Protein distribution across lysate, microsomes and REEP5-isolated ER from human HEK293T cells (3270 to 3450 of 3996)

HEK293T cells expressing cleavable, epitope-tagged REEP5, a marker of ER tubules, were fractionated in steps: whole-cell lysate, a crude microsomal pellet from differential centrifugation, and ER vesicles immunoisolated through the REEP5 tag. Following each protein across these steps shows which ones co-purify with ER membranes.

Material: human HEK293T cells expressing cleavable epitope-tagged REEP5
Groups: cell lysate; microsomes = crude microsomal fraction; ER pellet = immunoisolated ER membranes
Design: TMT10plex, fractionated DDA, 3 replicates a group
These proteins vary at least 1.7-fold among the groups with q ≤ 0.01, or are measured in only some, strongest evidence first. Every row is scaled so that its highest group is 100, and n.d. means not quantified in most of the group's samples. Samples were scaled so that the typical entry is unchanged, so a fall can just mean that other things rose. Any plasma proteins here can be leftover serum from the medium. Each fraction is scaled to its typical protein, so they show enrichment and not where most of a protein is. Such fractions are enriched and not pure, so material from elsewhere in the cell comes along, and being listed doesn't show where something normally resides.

RAD21, Double-strand-break repair protein rad21 homolog  cell lysate = 100, microsomes = 62, ER pellet = 51
WNK3, Serine/threonine-protein kinase WNK3  cell lysate = 100, microsomes = 69, ER pellet = 45
ASS1, Argininosuccinate synthase  cell lysate = 97, microsomes = 100, ER pellet = 45
FUBP3, Far upstream element-binding protein 3  cell lysate = 96, microsomes = 100, ER pellet = 42
MORC2, ATPase MORC2  cell lysate = 100, microsomes = 66, ER pellet = 52
NIT1, Deaminated glutathione amidase  cell lysate = 100, microsomes = 80, ER pellet = 53
DICER1, Endoribonuclease Dicer  cell lysate = 45, microsomes = 100, ER pellet = 53
MYOF, Myoferlin  cell lysate = 50, microsomes = 65, ER pellet = 100
USP4, Ubiquitin carboxyl-terminal hydrolase 4  cell lysate = 100, microsomes = 57, ER pellet = 50
FOCAD, Focadhesin  cell lysate = 69, microsomes = 51, ER pellet = 100
ABCC4, ATP-binding cassette sub-family C member 4  cell lysate = 37, microsomes = 76, ER pellet = 100
GFM1, Elongation factor G, mitochondrial  cell lysate = 100, microsomes = 48, ER pellet = 96
APOO, MICOS complex subunit MIC26  cell lysate = 100, microsomes = 49, ER pellet = 38
DNAJC17, DnaJ homolog subfamily C member 17  cell lysate = 48, microsomes = 66, ER pellet = 100
RIMOC1, RAB7A-interacting MON1-CCZ1 complex subunit 1  cell lysate = 100, microsomes = 54, ER pellet = 48
TPM1, Tropomyosin alpha-1 chain  cell lysate = 74, microsomes = 100, ER pellet = 46
DDX46, Probable ATP-dependent RNA helicase DDX46  cell lysate = 100, microsomes = 64, ER pellet = 48
KPNA2, Importin subunit alpha-1  cell lysate = 84, microsomes = 100, ER pellet = 43
DVL3, Segment polarity protein dishevelled homolog DVL-3  cell lysate = 100, microsomes = 57, ER pellet = 52
CD46, Membrane cofactor protein  cell lysate = 76, microsomes = 100, ER pellet = 51
SYAP1, Synapse-associated protein 1  cell lysate = 46, microsomes = 100, ER pellet = 75
ATAD3A, ATPase family AAA domain-containing protein 3A  cell lysate = 100, microsomes = 44, ER pellet = 58
MAP2K2, Dual specificity mitogen-activated protein kinase kinase 2  cell lysate = 100, microsomes = 70, ER pellet = 46
XPOT, Exportin-T  cell lysate = 100, microsomes = 58, ER pellet = 54
MCM4, DNA replication licensing factor MCM4  cell lysate = 100, microsomes = 80, ER pellet = 47
PIK3CB, Phosphatidylinositol 4,5-bisphosphate 3-kinase catalytic subunit beta isoform  cell lysate = 100, microsomes = 59, ER pellet = 44
GLOD4, Glyoxalase domain-containing protein 4  cell lysate = 100, microsomes = 79, ER pellet = 50
CNN2, Calponin-2  cell lysate = 100, microsomes = 56, ER pellet = 50
IVD, Isovaleryl-CoA dehydrogenase, mitochondrial  cell lysate = 97, microsomes = 49, ER pellet = 100
UBAP1, Ubiquitin-associated protein 1  cell lysate = 100, microsomes = 66, ER pellet = 48
NUP58, Nucleoporin p58/p45  cell lysate = 50, microsomes = 50, ER pellet = 100
VPS13C, Intermembrane lipid transfer protein VPS13C  cell lysate = 55, microsomes = 58, ER pellet = 100
RANGRF, Ran guanine nucleotide release factor  cell lysate = 57, microsomes = 49, ER pellet = 100
MRPS7, Small ribosomal subunit protein uS7m  cell lysate = 75, microsomes = 47, ER pellet = 100
ATAD3B, ATPase family AAA domain-containing protein 3B  cell lysate = 100, microsomes = 44, ER pellet = 57
PPP6R3, Serine/threonine-protein phosphatase 6 regulatory subunit 3  cell lysate = 100, microsomes = 76, ER pellet = 53
F11R, Junctional adhesion molecule A  cell lysate = 41, microsomes = 100, ER pellet = 100
NFKB1, Nuclear factor NF-kappa-B p105 subunit  cell lysate = 100, microsomes = 71, ER pellet = 53
GPI, Glucose-6-phosphate isomerase  cell lysate = 100, microsomes = 80, ER pellet = 51
SARM1, NAD(+) hydrolase SARM1  cell lysate = 50, microsomes = 50, ER pellet = 100
ASNSD1, Asparagine synthetase domain-containing protein 1  cell lysate = 58, microsomes = 53, ER pellet = 100
CKMT1A, Creatine kinase U-type, mitochondrial  cell lysate = 100, microsomes = 65, ER pellet = 47
NUP133, Nuclear pore complex protein Nup133  cell lysate = 48, microsomes = 44, ER pellet = 100
EIF5, Eukaryotic translation initiation factor 5  cell lysate = 100, microsomes = 77, ER pellet = 52
ENO2, Gamma-enolase  cell lysate = 100, microsomes = 76, ER pellet = 46
CNP, 2',3'-cyclic-nucleotide 3'-phosphodiesterase  cell lysate = 49, microsomes = 69, ER pellet = 100
RNF25, E3 ubiquitin-protein ligase RNF25  cell lysate = 56, microsomes = 55, ER pellet = 100
GLUL, Glutamine synthetase  cell lysate = 100, microsomes = 96, ER pellet = 46
ANKFY1, Rabankyrin-5  cell lysate = 100, microsomes = 82, ER pellet = 56
TOMM20, Mitochondrial import receptor subunit TOM20 homolog  cell lysate = 57, microsomes = 40, ER pellet = 100
SF1, Splicing factor 1  cell lysate = 87, microsomes = 100, ER pellet = 50
HDAC3, Histone deacetylase 3  cell lysate = 100, microsomes = 78, ER pellet = 51
PEPD, Xaa-Pro dipeptidase  cell lysate = 100, microsomes = 76, ER pellet = 50
ZNF516, Zinc finger protein 516  cell lysate = 47, microsomes = 100, ER pellet = 62
THRAP3, Thyroid hormone receptor-associated protein 3  cell lysate = 43, microsomes = 100, ER pellet = 42
KAT6A, Histone acetyltransferase KAT6A  cell lysate = 50, microsomes = 79, ER pellet = 100
MARCHF5, E3 ubiquitin-protein ligase MARCHF5  cell lysate = 47, microsomes = 63, ER pellet = 100
BCKDK, Branched-chain alpha-ketoacid dehydrogenase kinase  cell lysate = 56, microsomes = 49, ER pellet = 100
HMGCS1, Hydroxymethylglutaryl-CoA synthase, cytoplasmic  cell lysate = 100, microsomes = 74, ER pellet = 53
CCDC6, Coiled-coil domain-containing protein 6  cell lysate = 51, microsomes = 52, ER pellet = 100
NCOA2, Nuclear receptor coactivator 2  cell lysate = 100, microsomes = 67, ER pellet = 47
POGZ, Pogo transposable element with ZNF domain  cell lysate = 100, microsomes = 51, ER pellet = 63
ATPAF1, ATP synthase mitochondrial F1 complex assembly factor 1  cell lysate = 92, microsomes = 45, ER pellet = 100
WDR77, Methylosome protein WDR77  cell lysate = 95, microsomes = 100, ER pellet = 56
CEBPZ, CCAAT/enhancer-binding protein zeta  cell lysate = 41, microsomes = 100, ER pellet = 59
PKN2, Serine/threonine-protein kinase N2  cell lysate = 100, microsomes = 83, ER pellet = 54
FAM171A1, Protein FAM171A1  cell lysate = 51, microsomes = 97, ER pellet = 100
ESRRA, Steroid hormone receptor ERR1  cell lysate = 51, microsomes = 52, ER pellet = 100
EIF4G1, Eukaryotic translation initiation factor 4 gamma 1  cell lysate = 100, microsomes = 83, ER pellet = 50
LPIN2, Phosphatidate phosphatase LPIN2  cell lysate = 54, microsomes = 50, ER pellet = 100
AHCY, Adenosylhomocysteinase  cell lysate = 100, microsomes = 89, ER pellet = 51
RPS6KA3, Ribosomal protein S6 kinase alpha-3  cell lysate = 100, microsomes = 89, ER pellet = 53
INTS5, Integrator complex subunit 5  cell lysate = 75, microsomes = 100, ER pellet = 53
SPTBN1, Spectrin beta chain, non-erythrocytic 1  cell lysate = 100, microsomes = 54, ER pellet = 50
HDDC3, Guanosine-3',5'-bis(diphosphate) 3'-pyrophosphohydrolase MESH1  cell lysate = 89, microsomes = 100, ER pellet = 53
PSMD4, 26S proteasome non-ATPase regulatory subunit 4  cell lysate = 67, microsomes = 100, ER pellet = 51
ZMYM2, Zinc finger MYM-type protein 2  cell lysate = 100, microsomes = 70, ER pellet = 52
MRPL10, Large ribosomal subunit protein uL10m  cell lysate = 100, microsomes = 39, ER pellet = 58
CENPE, Centromere-associated protein E  cell lysate = 100, microsomes = 61, ER pellet = 54
TSFM, Elongation factor Ts, mitochondrial  cell lysate = 55, microsomes = 45, ER pellet = 100
TBC1D22B, TBC1 domain family member 22B  cell lysate = 100, microsomes = 64, ER pellet = 46
BEND3, BEN domain-containing protein 3  cell lysate = 100, microsomes = 65, ER pellet = 50
TUBE1, Tubulin epsilon chain  cell lysate = 68, microsomes = 100, ER pellet = 46
KPNA4, Importin subunit alpha-3  cell lysate = 100, microsomes = 99, ER pellet = 54
DRAP1, Dr1-associated corepressor  cell lysate = 100, microsomes = 77, ER pellet = 50
ABL2, Tyrosine-protein kinase ABL2  cell lysate = 100, microsomes = 66, ER pellet = 52
COMMD3, COMM domain-containing protein 3  cell lysate = 52, microsomes = 55, ER pellet = 100
ITSN2, Intersectin-2  cell lysate = 100, microsomes = 65, ER pellet = 52
SPTAN1, Spectrin alpha chain, non-erythrocytic 1  cell lysate = 100, microsomes = 56, ER pellet = 51
ALDH18A1, Delta-1-pyrroline-5-carboxylate synthase  cell lysate = 100, microsomes = 49, ER pellet = 75
RANBP1, Ran-specific GTPase-activating protein  cell lysate = 54, microsomes = 100, ER pellet = 55
MRS2, Magnesium transporter MRS2 homolog, mitochondrial  cell lysate = 73, microsomes = 45, ER pellet = 100
NUDT16L1, Tudor-interacting repair regulator protein  cell lysate = 100, microsomes = 74, ER pellet = 48
ACADS, Short-chain specific acyl-CoA dehydrogenase, mitochondrial  cell lysate = 100, microsomes = 48, ER pellet = 53
ILF2, Interleukin enhancer-binding factor 2  cell lysate = 49, microsomes = 100, ER pellet = 45
HK2, Hexokinase-2  cell lysate = 75, microsomes = 53, ER pellet = 100
ZNF239, Zinc finger protein 239  cell lysate = 98, microsomes = 100, ER pellet = 54
FKBP4, Peptidyl-prolyl cis-trans isomerase FKBP4  cell lysate = 100, microsomes = 70, ER pellet = 52
DIS3L2, DIS3-like exonuclease 2  cell lysate = 100, microsomes = 87, ER pellet = 53
MRI1, Methylthioribose-1-phosphate isomerase  cell lysate = 100, microsomes = 60, ER pellet = 44
ASCC1, Activating signal cointegrator 1 complex subunit 1  cell lysate = 89, microsomes = 100, ER pellet = 54
BUD13, BUD13 homolog  cell lysate = 47, microsomes = 100, ER pellet = 45
DNAAF10, Dynein axonemal assembly factor 10  cell lysate = 89, microsomes = 100, ER pellet = 56
CEP350, Centrosome-associated protein 350  cell lysate = 43, microsomes = 85, ER pellet = 100
MICU2, Calcium uptake protein 2, mitochondrial  cell lysate = 100, microsomes = 43, ER pellet = 78
PREPL, Prolyl endopeptidase-like  cell lysate = 100, microsomes = 67, ER pellet = 47
UIMC1, BRCA1-A complex subunit RAP80  cell lysate = 100, microsomes = 82, ER pellet = 51
CFAP20, Cilia- and flagella-associated protein 20  cell lysate = 100, microsomes = 92, ER pellet = 50
TBC1D10B, TBC1 domain family member 10B  cell lysate = 100, microsomes = 78, ER pellet = 54
ESPL1, Separin  cell lysate = 100, microsomes = 80, ER pellet = 54
MTO1, 5-taurinomethyluridine-[tRNA] synthase subunit MTO1, mitochondrial  cell lysate = 99, microsomes = 50, ER pellet = 100
NANS, N-acetylneuraminate-9-phosphate synthase  cell lysate = 100, microsomes = 63, ER pellet = 53
MRPS14, Small ribosomal subunit protein uS14m  cell lysate = 53, microsomes = 46, ER pellet = 100
UBXN2A, UBX domain-containing protein 2A  cell lysate = 100, microsomes = 83, ER pellet = 49
TPR, Nucleoprotein TPR  cell lysate = 100, microsomes = 54, ER pellet = 50
ATP5PD, ATP synthase peripheral stalk subunit d, mitochondrial  cell lysate = 100, microsomes = 41, ER pellet = 55
ZNF24, Zinc finger protein 24  cell lysate = 100, microsomes = 84, ER pellet = 54
PRKDC, DNA-dependent protein kinase catalytic subunit  cell lysate = 100, microsomes = 99, ER pellet = 53
GOT1, Aspartate aminotransferase, cytoplasmic  cell lysate = 100, microsomes = 81, ER pellet = 53
CTH, Cystathionine gamma-lyase  cell lysate = 47, microsomes = 54, ER pellet = 100
SOX13, Transcription factor SOX-13  cell lysate = 66, microsomes = 100, ER pellet = 48
CTCF, Transcriptional repressor CTCF  cell lysate = 45, microsomes = 100, ER pellet = 61
DYNC1LI1, Cytoplasmic dynein 1 light intermediate chain 1  cell lysate = 90, microsomes = 100, ER pellet = 56
UBE2I, SUMO-conjugating enzyme UBC9  cell lysate = 49, microsomes = 57, ER pellet = 100
QARS1, Glutamine--tRNA ligase  cell lysate = 73, microsomes = 100, ER pellet = 41
SPTY2D1, Protein SPT2 homolog  cell lysate = 72, microsomes = 100, ER pellet = 44
SBNO1, Protein strawberry notch homolog 1  cell lysate = 88, microsomes = 51, ER pellet = 100
CEP43, Centrosomal protein 43  cell lysate = 88, microsomes = 100, ER pellet = 49
PHB1, Prohibitin 1  cell lysate = 100, microsomes = 42, ER pellet = 38
TACO1, Translational activator of cytochrome c oxidase 1  cell lysate = 61, microsomes = 47, ER pellet = 100
KIF4A, Chromosome-associated kinesin KIF4A  cell lysate = 100, microsomes = 58, ER pellet = 53
TMOD2, Tropomodulin-2  cell lysate = 90, microsomes = 100, ER pellet = 44
TSEN54, tRNA-splicing endonuclease subunit Sen54  cell lysate = 100, microsomes = 63, ER pellet = 53
XPA, DNA repair protein complementing XP-A cells  cell lysate = 55, microsomes = 52, ER pellet = 100
PLCB3, 1-phosphatidylinositol 4,5-bisphosphate phosphodiesterase beta-3  cell lysate = 100, microsomes = 79, ER pellet = 51
ZNF622, Cytoplasmic 60S subunit biogenesis factor ZNF622  cell lysate = 100, microsomes = 72, ER pellet = 52
CCNB1, G2/mitotic-specific cyclin-B1  cell lysate = 100, microsomes = 91, ER pellet = 52
BABAM2, BRISC and BRCA1-A complex member 2  cell lysate = 100, microsomes = 83, ER pellet = 49
UQCRB, Cytochrome b-c1 complex subunit 7  cell lysate = 99, microsomes = 39, ER pellet = 100
POU2F1, POU domain, class 2, transcription factor 1  cell lysate = 100, microsomes = 50, ER pellet = 56
CHUK, Inhibitor of nuclear factor kappa-B kinase subunit alpha  cell lysate = 100, microsomes = 52, ER pellet = 57
TFCP2, Alpha-globin transcription factor CP2  cell lysate = 52, microsomes = 58, ER pellet = 100
FARS2, Phenylalanine--tRNA ligase, mitochondrial  cell lysate = 100, microsomes = 48, ER pellet = 79
STMN3, Stathmin-3  cell lysate = 53, microsomes = 100, ER pellet = 79
PCYT1B, Choline-phosphate cytidylyltransferase B  cell lysate = 100, microsomes = 60, ER pellet = 56
NECAP2, Adaptin ear-binding coat-associated protein 2  cell lysate = 100, microsomes = 74, ER pellet = 51
WDR89, WD repeat-containing protein 89  cell lysate = 47, microsomes = 84, ER pellet = 100
METTL6, tRNA N(3)-cytidine methyltransferase METTL6  cell lysate = 100, microsomes = 85, ER pellet = 55
VAV3, Guanine nucleotide exchange factor VAV3  cell lysate = 65, microsomes = 52, ER pellet = 100
PSMB5, Proteasome subunit beta type-5  cell lysate = 62, microsomes = 100, ER pellet = 49
GSTCD, Glutathione S-transferase C-terminal domain-containing protein  cell lysate = 68, microsomes = 42, ER pellet = 100
GATC, Glutamyl-tRNA(Gln) amidotransferase subunit C, mitochondrial  cell lysate = 100, microsomes = 46, ER pellet = 79
PPP1R9B, Neurabin-2  cell lysate = 48, microsomes = 100, ER pellet = 47
THADA, tRNA (32-2'-O)-methyltransferase regulator THADA  cell lysate = 100, microsomes = 74, ER pellet = 55
FKBP15, FK506-binding protein 15  cell lysate = 100, microsomes = 47, ER pellet = 59
NUDT5, ADP-sugar pyrophosphatase  cell lysate = 100, microsomes = 78, ER pellet = 56
PSAT1, Phosphoserine aminotransferase  cell lysate = 100, microsomes = 83, ER pellet = 53
TNFAIP1, BTB/POZ domain-containing adapter for CUL3-mediated RhoA degradation protein 2  cell lysate = 65, microsomes = 100, ER pellet = 48
PUF60, Poly(U)-binding-splicing factor PUF60  cell lysate = 100, microsomes = 66, ER pellet = 51
PRKCA, Protein kinase C alpha type  cell lysate = 100, microsomes = 94, ER pellet = 53
MRPL47, Large ribosomal subunit protein uL29m  cell lysate = 100, microsomes = 85, ER pellet = 42
MAPRE1, Microtubule-associated protein RP/EB family member 1  cell lysate = 100, microsomes = 72, ER pellet = 54
EML2, Echinoderm microtubule-associated protein-like 2  cell lysate = 100, microsomes = 80, ER pellet = 45
MBD3, Methyl-CpG-binding domain protein 3  cell lysate = 99, microsomes = 100, ER pellet = 54
SNRNP70, U1 small nuclear ribonucleoprotein 70 kDa  cell lysate = 100, microsomes = 94, ER pellet = 48
FLRT3, Leucine-rich repeat transmembrane protein FLRT3  cell lysate = 54, microsomes = 99, ER pellet = 100
TUT1, Speckle targeted PIP5K1A-regulated poly(A) polymerase  cell lysate = 100, microsomes = 100, ER pellet = 51
TRAPPC3, Trafficking protein particle complex subunit 3  cell lysate = 100, microsomes = 67, ER pellet = 53
CIRBP, Cold-inducible RNA-binding protein  cell lysate = 49, microsomes = 100, ER pellet = 51
MED12, Mediator of RNA polymerase II transcription subunit 12  cell lysate = 87, microsomes = 100, ER pellet = 55
METAP1, Methionine aminopeptidase 1  cell lysate = 95, microsomes = 100, ER pellet = 51
RAD50, DNA repair protein RAD50  cell lysate = 100, microsomes = 63, ER pellet = 45
CDC42BPA, Serine/threonine-protein kinase MRCK alpha  cell lysate = 52, microsomes = 100, ER pellet = 45
ALAD, Delta-aminolevulinic acid dehydratase  cell lysate = 51, microsomes = 61, ER pellet = 100
TRIM5, Tripartite motif-containing protein 5  cell lysate = 76, microsomes = 100, ER pellet = 51
PPRC1, Peroxisome proliferator-activated receptor gamma coactivator-related protein 1  cell lysate = 57, microsomes = 100, ER pellet = 47
SSX2IP, Afadin- and alpha-actinin-binding protein  cell lysate = 55, microsomes = 100, ER pellet = 98
LZTR1, Leucine-zipper-like transcriptional regulator 1  cell lysate = 74, microsomes = 100, ER pellet = 48
DNM3, Dynamin-3  cell lysate = 100, microsomes = 58, ER pellet = 53
MTHFD1, C-1-tetrahydrofolate synthase, cytoplasmic  cell lysate = 100, microsomes = 79, ER pellet = 53
UBLCP1, Ubiquitin-like domain-containing CTD phosphatase 1  cell lysate = 100, microsomes = 91, ER pellet = 52